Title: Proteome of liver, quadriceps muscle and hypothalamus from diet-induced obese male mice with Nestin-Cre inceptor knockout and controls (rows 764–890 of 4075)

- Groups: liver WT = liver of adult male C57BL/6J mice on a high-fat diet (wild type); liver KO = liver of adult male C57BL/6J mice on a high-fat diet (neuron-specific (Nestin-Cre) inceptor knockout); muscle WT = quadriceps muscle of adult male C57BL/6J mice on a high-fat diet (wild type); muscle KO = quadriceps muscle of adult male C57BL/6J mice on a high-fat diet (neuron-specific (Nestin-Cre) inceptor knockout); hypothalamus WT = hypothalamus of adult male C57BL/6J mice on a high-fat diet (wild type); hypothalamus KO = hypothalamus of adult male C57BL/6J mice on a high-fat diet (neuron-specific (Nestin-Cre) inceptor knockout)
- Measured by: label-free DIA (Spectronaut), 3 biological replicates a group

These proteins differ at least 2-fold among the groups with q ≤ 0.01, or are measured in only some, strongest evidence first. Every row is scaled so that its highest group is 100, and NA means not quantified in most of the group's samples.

Bckdhb: liver WT = 80, liver KO = 100, muscle WT = 51, muscle KO = 59, hypothalamus WT = 7, hypothalamus KO = 7; Dpp6: liver WT = NA, liver KO = <1, muscle WT = NA, muscle KO = NA, hypothalamus WT = 87, hypothalamus KO = 100; Casq2: liver WT = NA, liver KO = NA, muscle WT = 85, muscle KO = 100, hypothalamus WT = 4, hypothalamus KO = 3; Nt5c: liver WT = 39, liver KO = 39, muscle WT = 11, muscle KO = 13, hypothalamus WT = 100, hypothalamus KO = 92; Pgk1: liver WT = 13, liver KO = 14, muscle WT = 100, muscle KO = 98, hypothalamus WT = 24, hypothalamus KO = 23; Selenot: liver WT = 22, liver KO = 25, muscle WT = 100, muscle KO = 73, hypothalamus WT = 9, hypothalamus KO = 6; Aldh7a1: liver WT = 92, liver KO = 100, muscle WT = 7, muscle KO = 10, hypothalamus WT = 20, hypothalamus KO = 24; Cep170b: liver WT = 3, liver KO = 2, muscle WT = NA, muscle KO = NA, hypothalamus WT = 100, hypothalamus KO = 86; Sun2: liver WT = 12, liver KO = 10, muscle WT = 100, muscle KO = 93, hypothalamus WT = 8, hypothalamus KO = 8; Atp7b: liver WT = 37, liver KO = 31, muscle WT = 100, muscle KO = NA, hypothalamus WT = 5, hypothalamus KO = 2; Bccip: liver WT = 77, liver KO = 100, muscle WT = 70, muscle KO = 72, hypothalamus WT = 11, hypothalamus KO = 4; Htatip2: liver WT = 97, liver KO = 100, muscle WT = 21, muscle KO = 22, hypothalamus WT = 6, hypothalamus KO = 6; Ctbp1: liver WT = 10, liver KO = 11, muscle WT = 34, muscle KO = 26, hypothalamus WT = 85, hypothalamus KO = 100; Thop1: liver WT = 12, liver KO = 17, muscle WT = 78, muscle KO = 100, hypothalamus WT = 71, hypothalamus KO = 71; Cc2d1a: liver WT = 11, liver KO = 8, muscle WT = NA, muscle KO = NA, hypothalamus WT = 100, hypothalamus KO = 97; Slc12a6: liver WT = 12, liver KO = 4, muscle WT = NA, muscle KO = NA, hypothalamus WT = 97, hypothalamus KO = 100; Crip1: liver WT = 6, liver KO = 12, muscle WT = 95, muscle KO = 100, hypothalamus WT = 4, hypothalamus KO = 5; MGI:1916801: liver WT = NA, liver KO = 5, muscle WT = NA, muscle KO = NA, hypothalamus WT = 88, hypothalamus KO = 100; Papln: liver WT = 10, liver KO = 3, muscle WT = 100, muscle KO = 41, hypothalamus WT = NA, hypothalamus KO = 2; Amd2/Amd1: liver WT = NA, liver KO = NA, muscle WT = 100, muscle KO = 65, hypothalamus WT = 4, hypothalamus KO = 6; Tefm: liver WT = 31, liver KO = 32, muscle WT = 100, muscle KO = 79, hypothalamus WT = 7, hypothalamus KO = 7.
Ogdh: liver WT = 12, liver KO = 13, muscle WT = 88, muscle KO = 100, hypothalamus WT = 21, hypothalamus KO = 22; Ywhae: liver WT = 14, liver KO = 10, muscle WT = 41, muscle KO = 35, hypothalamus WT = 100, hypothalamus KO = 97; Ap3d1: liver WT = 27, liver KO = 21, muscle WT = 9, muscle KO = 9, hypothalamus WT = 100, hypothalamus KO = 91; Gnai2: liver WT = 9, liver KO = 12, muscle WT = 8, muscle KO = 5, hypothalamus WT = 95, hypothalamus KO = 100; Decr1: liver WT = 100, liver KO = 88, muscle WT = 59, muscle KO = 85, hypothalamus WT = 8, hypothalamus KO = 8; Fdx1: liver WT = 56, liver KO = 100, muscle WT = 21, muscle KO = 14, hypothalamus WT = 4, hypothalamus KO = 3; Slc7a8: liver WT = 4, liver KO = 5, muscle WT = NA, muscle KO = NA, hypothalamus WT = 79, hypothalamus KO = 100; Coro1a: liver WT = 4, liver KO = 6, muscle WT = NA, muscle KO = NA, hypothalamus WT = 100, hypothalamus KO = 85; Ahcyl1: liver WT = 10, liver KO = 4, muscle WT = NA, muscle KO = NA, hypothalamus WT = 100, hypothalamus KO = 97; Rdh10: liver WT = 100, liver KO = 80, muscle WT = 11, muscle KO = 9, hypothalamus WT = 3, hypothalamus KO = 3; Me1: liver WT = 100, liver KO = 85, muscle WT = 28, muscle KO = 26, hypothalamus WT = 9, hypothalamus KO = 10; Pgm2l1: liver WT = 8, liver KO = 6, muscle WT = 39, muscle KO = 27, hypothalamus WT = 88, hypothalamus KO = 100; Rab27b: liver WT = 4, liver KO = NA, muscle WT = NA, muscle KO = NA, hypothalamus WT = 100, hypothalamus KO = 87; Septin4: liver WT = 5, liver KO = 6, muscle WT = 3, muscle KO = 4, hypothalamus WT = 86, hypothalamus KO = 100; Hsd17b13: liver WT = 100, liver KO = 90, muscle WT = 12, muscle KO = 8, hypothalamus WT = 10, hypothalamus KO = 11; Arpc5: liver WT = 100, liver KO = 73, muscle WT = 4, muscle KO = 6, hypothalamus WT = 56, hypothalamus KO = 55; Fbxo10: liver WT = NA, liver KO = NA, muscle WT = 89, muscle KO = 100, hypothalamus WT = 9, hypothalamus KO = 8; Trim3: liver WT = 4, liver KO = 5, muscle WT = 29, muscle KO = 25, hypothalamus WT = 95, hypothalamus KO = 100; Vamp4: liver WT = 5, liver KO = NA, muscle WT = NA, muscle KO = NA, hypothalamus WT = 100, hypothalamus KO = 71; Lin7c: liver WT = 8, liver KO = 7, muscle WT = 12, muscle KO = 10, hypothalamus WT = 98, hypothalamus KO = 100; Kiaa0513: liver WT = 3, liver KO = 2, muscle WT = NA, muscle KO = NA, hypothalamus WT = 100, hypothalamus KO = 87.
Abhd10: liver WT = 10, liver KO = 11, muscle WT = 24, muscle KO = 25, hypothalamus WT = 100, hypothalamus KO = 79; Lgalsl: liver WT = 12, liver KO = 13, muscle WT = 47, muscle KO = 47, hypothalamus WT = 93, hypothalamus KO = 100; Nras: liver WT = 14, liver KO = 9, muscle WT = 16, muscle KO = 14, hypothalamus WT = 100, hypothalamus KO = 99; Lpp: liver WT = 79, liver KO = 100, muscle WT = 46, muscle KO = 52, hypothalamus WT = 10, hypothalamus KO = 17; Atxn10: liver WT = 10, liver KO = 12, muscle WT = 10, muscle KO = 13, hypothalamus WT = 100, hypothalamus KO = 91; Rnf123: liver WT = 8, liver KO = 13, muscle WT = 89, muscle KO = 100, hypothalamus WT = 8, hypothalamus KO = 9; Abhd2: liver WT = 79, liver KO = 100, muscle WT = NA, muscle KO = NA, hypothalamus WT = 2, hypothalamus KO = 15; Cav2: liver WT = 3, liver KO = 3, muscle WT = 95, muscle KO = 100, hypothalamus WT = 2, hypothalamus KO = 3; Ctsz: liver WT = 100, liver KO = 88, muscle WT = 7, muscle KO = 9, hypothalamus WT = 19, hypothalamus KO = 22; Plod1: liver WT = 77, liver KO = 100, muscle WT = 95, muscle KO = 94, hypothalamus WT = 13, hypothalamus KO = 11; Lmf1: liver WT = 84, liver KO = 100, muscle WT = 18, muscle KO = 17, hypothalamus WT = 8, hypothalamus KO = 13; Col5a2: liver WT = 4, liver KO = 6, muscle WT = 88, muscle KO = 100, hypothalamus WT = 19, hypothalamus KO = NA; Tprg1l: liver WT = 7, liver KO = 7, muscle WT = 15, muscle KO = 15, hypothalamus WT = 100, hypothalamus KO = 91; Comt: liver WT = 100, liver KO = 89, muscle WT = 14, muscle KO = 16, hypothalamus WT = 9, hypothalamus KO = 9; Ppp2r2a: liver WT = 14, liver KO = 17, muscle WT = 92, muscle KO = 100, hypothalamus WT = 84, hypothalamus KO = 82; Ppme1: liver WT = 11, liver KO = 10, muscle WT = 26, muscle KO = 30, hypothalamus WT = 100, hypothalamus KO = 98; Rbmxl1: liver WT = 25, liver KO = 23, muscle WT = 5, muscle KO = 7, hypothalamus WT = 83, hypothalamus KO = 100; Rgs10: liver WT = 5, liver KO = 3, muscle WT = NA, muscle KO = NA, hypothalamus WT = 98, hypothalamus KO = 100; Setd7: liver WT = 11, liver KO = 3, muscle WT = 98, muscle KO = 100, hypothalamus WT = 48, hypothalamus KO = 54; Gsk3b: liver WT = 11, liver KO = 15, muscle WT = 52, muscle KO = 57, hypothalamus WT = 91, hypothalamus KO = 100; Slc35a3: liver WT = 100, liver KO = 59, muscle WT = NA, muscle KO = NA, hypothalamus WT = NA, hypothalamus KO = 4.
Nlrx1: liver WT = 26, liver KO = 31, muscle WT = 100, muscle KO = 85, hypothalamus WT = 13, hypothalamus KO = 12; Tmcc1: liver WT = 22, liver KO = 26, muscle WT = 100, muscle KO = 93, hypothalamus WT = 9, hypothalamus KO = 9; Acot8: liver WT = 74, liver KO = 100, muscle WT = 3, muscle KO = 8, hypothalamus WT = 3, hypothalamus KO = 4; B2m: liver WT = 100, liver KO = 94, muscle WT = 16, muscle KO = 16, hypothalamus WT = 9, hypothalamus KO = 7; Adam22: liver WT = 1, liver KO = 2, muscle WT = NA, muscle KO = NA, hypothalamus WT = 100, hypothalamus KO = 99; Cdkl5: liver WT = 5, liver KO = 7, muscle WT = NA, muscle KO = NA, hypothalamus WT = 93, hypothalamus KO = 100; Mospd1: liver WT = 6, liver KO = 6, muscle WT = 100, muscle KO = 96, hypothalamus WT = 6, hypothalamus KO = 2; Mink1: liver WT = 15, liver KO = 6, muscle WT = NA, muscle KO = NA, hypothalamus WT = 95, hypothalamus KO = 100; Hnrnpk: liver WT = 22, liver KO = 19, muscle WT = 8, muscle KO = 8, hypothalamus WT = 94, hypothalamus KO = 100; Gsdme: liver WT = 2, liver KO = 4, muscle WT = NA, muscle KO = NA, hypothalamus WT = 100, hypothalamus KO = 88; Tpmt: liver WT = 100, liver KO = 81, muscle WT = 5, muscle KO = 5, hypothalamus WT = 8, hypothalamus KO = 8; Akr7a2: liver WT = 87, liver KO = 100, muscle WT = 44, muscle KO = 45, hypothalamus WT = 14, hypothalamus KO = 14; Hdlbp: liver WT = 100, liver KO = 74, muscle WT = 14, muscle KO = 11, hypothalamus WT = 23, hypothalamus KO = 23; Tecpr1: liver WT = 8, liver KO = 9, muscle WT = 28, muscle KO = 28, hypothalamus WT = 94, hypothalamus KO = 100; Ramac: liver WT = 8, liver KO = 3, muscle WT = 15, muscle KO = NA, hypothalamus WT = 100, hypothalamus KO = 88; Slc25a16: liver WT = 92, liver KO = 100, muscle WT = 23, muscle KO = 56, hypothalamus WT = 7, hypothalamus KO = 5; Arhgap1: liver WT = 13, liver KO = 16, muscle WT = 7, muscle KO = 8, hypothalamus WT = 100, hypothalamus KO = 85; Lama4: liver WT = 10, liver KO = 8, muscle WT = 100, muscle KO = 98, hypothalamus WT = 19, hypothalamus KO = 20; Col4a1: liver WT = 75, liver KO = 52, muscle WT = 65, muscle KO = 100, hypothalamus WT = 7, hypothalamus KO = 10; Ube2g1: liver WT = 61, liver KO = 57, muscle WT = 92, muscle KO = 100, hypothalamus WT = 8, hypothalamus KO = 10; Ocrl: liver WT = 5, liver KO = 4, muscle WT = NA, muscle KO = 16, hypothalamus WT = 100, hypothalamus KO = 91.
Cdk18: liver WT = 8, liver KO = 8, muscle WT = NA, muscle KO = NA, hypothalamus WT = 100, hypothalamus KO = 82; Inpp4a: liver WT = 7, liver KO = 9, muscle WT = 38, muscle KO = 42, hypothalamus WT = 88, hypothalamus KO = 100; Cptp: liver WT = NA, liver KO = 2, muscle WT = NA, muscle KO = NA, hypothalamus WT = 100, hypothalamus KO = 65; Tmem167a: liver WT = 25, liver KO = 20, muscle WT = 50, muscle KO = 100, hypothalamus WT = 5, hypothalamus KO = 5; Wsb2: liver WT = 6, liver KO = 8, muscle WT = 100, muscle KO = 78, hypothalamus WT = 6, hypothalamus KO = 8; Dync1h1: liver WT = 17, liver KO = 17, muscle WT = 35, muscle KO = 33, hypothalamus WT = 100, hypothalamus KO = 100; Noct: liver WT = 4, liver KO = 7, muscle WT = NA, muscle KO = NA, hypothalamus WT = 80, hypothalamus KO = 100; Aifm2: liver WT = 72, liver KO = 100, muscle WT = 38, muscle KO = 32, hypothalamus WT = 8, hypothalamus KO = 10; Ndrg1: liver WT = 10, liver KO = 7, muscle WT = 6, muscle KO = 9, hypothalamus WT = 84, hypothalamus KO = 100; Zer1: liver WT = 12, liver KO = 7, muscle WT = 100, muscle KO = 80, hypothalamus WT = 71, hypothalamus KO = 63; Cst3: liver WT = 7, liver KO = 9, muscle WT = 72, muscle KO = 38, hypothalamus WT = 99, hypothalamus KO = 100; Map2k4: liver WT = 12, liver KO = 10, muscle WT = 60, muscle KO = 63, hypothalamus WT = 92, hypothalamus KO = 100; Prob1: liver WT = 1, liver KO = 1, muscle WT = 100, muscle KO = 97, hypothalamus WT = NA, hypothalamus KO = NA; Mtarc2: liver WT = 99, liver KO = 100, muscle WT = 7, muscle KO = 10, hypothalamus WT = 7, hypothalamus KO = 8; Idh3b: liver WT = 10, liver KO = 10, muscle WT = 100, muscle KO = 98, hypothalamus WT = 67, hypothalamus KO = 66; Cbfb: liver WT = 12, liver KO = 13, muscle WT = 100, muscle KO = 93, hypothalamus WT = 8, hypothalamus KO = 8; Dtx3l: liver WT = 86, liver KO = 100, muscle WT = 1, muscle KO = 2, hypothalamus WT = 1, hypothalamus KO = 4; Arpc1a: liver WT = 14, liver KO = 13, muscle WT = 17, muscle KO = 19, hypothalamus WT = 100, hypothalamus KO = 91; Anks1b: liver WT = 7, liver KO = 4, muscle WT = NA, muscle KO = 100, hypothalamus WT = 88, hypothalamus KO = 93; Alg13: liver WT = 40, liver KO = 75, muscle WT = 100, muscle KO = 95, hypothalamus WT = 4, hypothalamus KO = 3; Rftn2: liver WT = 3, liver KO = 2, muscle WT = NA, muscle KO = NA, hypothalamus WT = 98, hypothalamus KO = 100.
Ndel1: liver WT = 3, liver KO = 7, muscle WT = NA, muscle KO = 72, hypothalamus WT = 100, hypothalamus KO = 88; Fkbp3: liver WT = 17, liver KO = 15, muscle WT = 100, muscle KO = 100, hypothalamus WT = 18, hypothalamus KO = 14; Dhrsx: liver WT = 32, liver KO = 100, muscle WT = 47, muscle KO = 40, hypothalamus WT = 7, hypothalamus KO = 3; Cep131: liver WT = 5, liver KO = 5, muscle WT = 100, muscle KO = 87, hypothalamus WT = 6, hypothalamus KO = 5; Sdhc: liver WT = 25, liver KO = 35, muscle WT = 93, muscle KO = 100, hypothalamus WT = 8, hypothalamus KO = 10; Tars3: liver WT = 15, liver KO = 14, muscle WT = 100, muscle KO = 97, hypothalamus WT = 34, hypothalamus KO = 37; Abcd2: liver WT = 79, liver KO = 100, muscle WT = 26, muscle KO = 22, hypothalamus WT = 9, hypothalamus KO = 14; Nudc: liver WT = 16, liver KO = 13, muscle WT = 11, muscle KO = 11, hypothalamus WT = 99, hypothalamus KO = 100; Rac3: liver WT = 15, liver KO = 9, muscle WT = 4, muscle KO = 5, hypothalamus WT = 100, hypothalamus KO = 83; Dstn: liver WT = 78, liver KO = 48, muscle WT = 6, muscle KO = 12, hypothalamus WT = 99, hypothalamus KO = 100; Aldh5a1: liver WT = 47, liver KO = 49, muscle WT = 9, muscle KO = 13, hypothalamus WT = 78, hypothalamus KO = 100; Ubtd2: liver WT = 5, liver KO = 2, muscle WT = 36, muscle KO = 32, hypothalamus WT = 100, hypothalamus KO = 92; Mettl26: liver WT = 100, liver KO = 86, muscle WT = 20, muscle KO = 22, hypothalamus WT = 13, hypothalamus KO = 12; Erlin2: liver WT = 15, liver KO = 6, muscle WT = NA, muscle KO = NA, hypothalamus WT = 100, hypothalamus KO = 96; Ahnak: liver WT = 13, liver KO = 14, muscle WT = 100, muscle KO = 92, hypothalamus WT = 13, hypothalamus KO = 11; Enpp4: liver WT = 17, liver KO = 20, muscle WT = 90, muscle KO = 100, hypothalamus WT = 11, hypothalamus KO = 10; Sgca: liver WT = NA, liver KO = NA, muscle WT = 46, muscle KO = 100, hypothalamus WT = NA, hypothalamus KO = 1; Cav1: liver WT = 7, liver KO = 2, muscle WT = 76, muscle KO = 100, hypothalamus WT = 16, hypothalamus KO = 16; Hspa2: liver WT = 7, liver KO = 3, muscle WT = NA, muscle KO = NA, hypothalamus WT = 77, hypothalamus KO = 100; Prkacb: liver WT = 15, liver KO = 14, muscle WT = 97, muscle KO = 92, hypothalamus WT = 89, hypothalamus KO = 100; Hadh: liver WT = 100, liver KO = 92, muscle WT = 47, muscle KO = 59, hypothalamus WT = 11, hypothalamus KO = 8.
Rxra: liver WT = 100, liver KO = 89, muscle WT = 23, muscle KO = 21, hypothalamus WT = 9, hypothalamus KO = 11.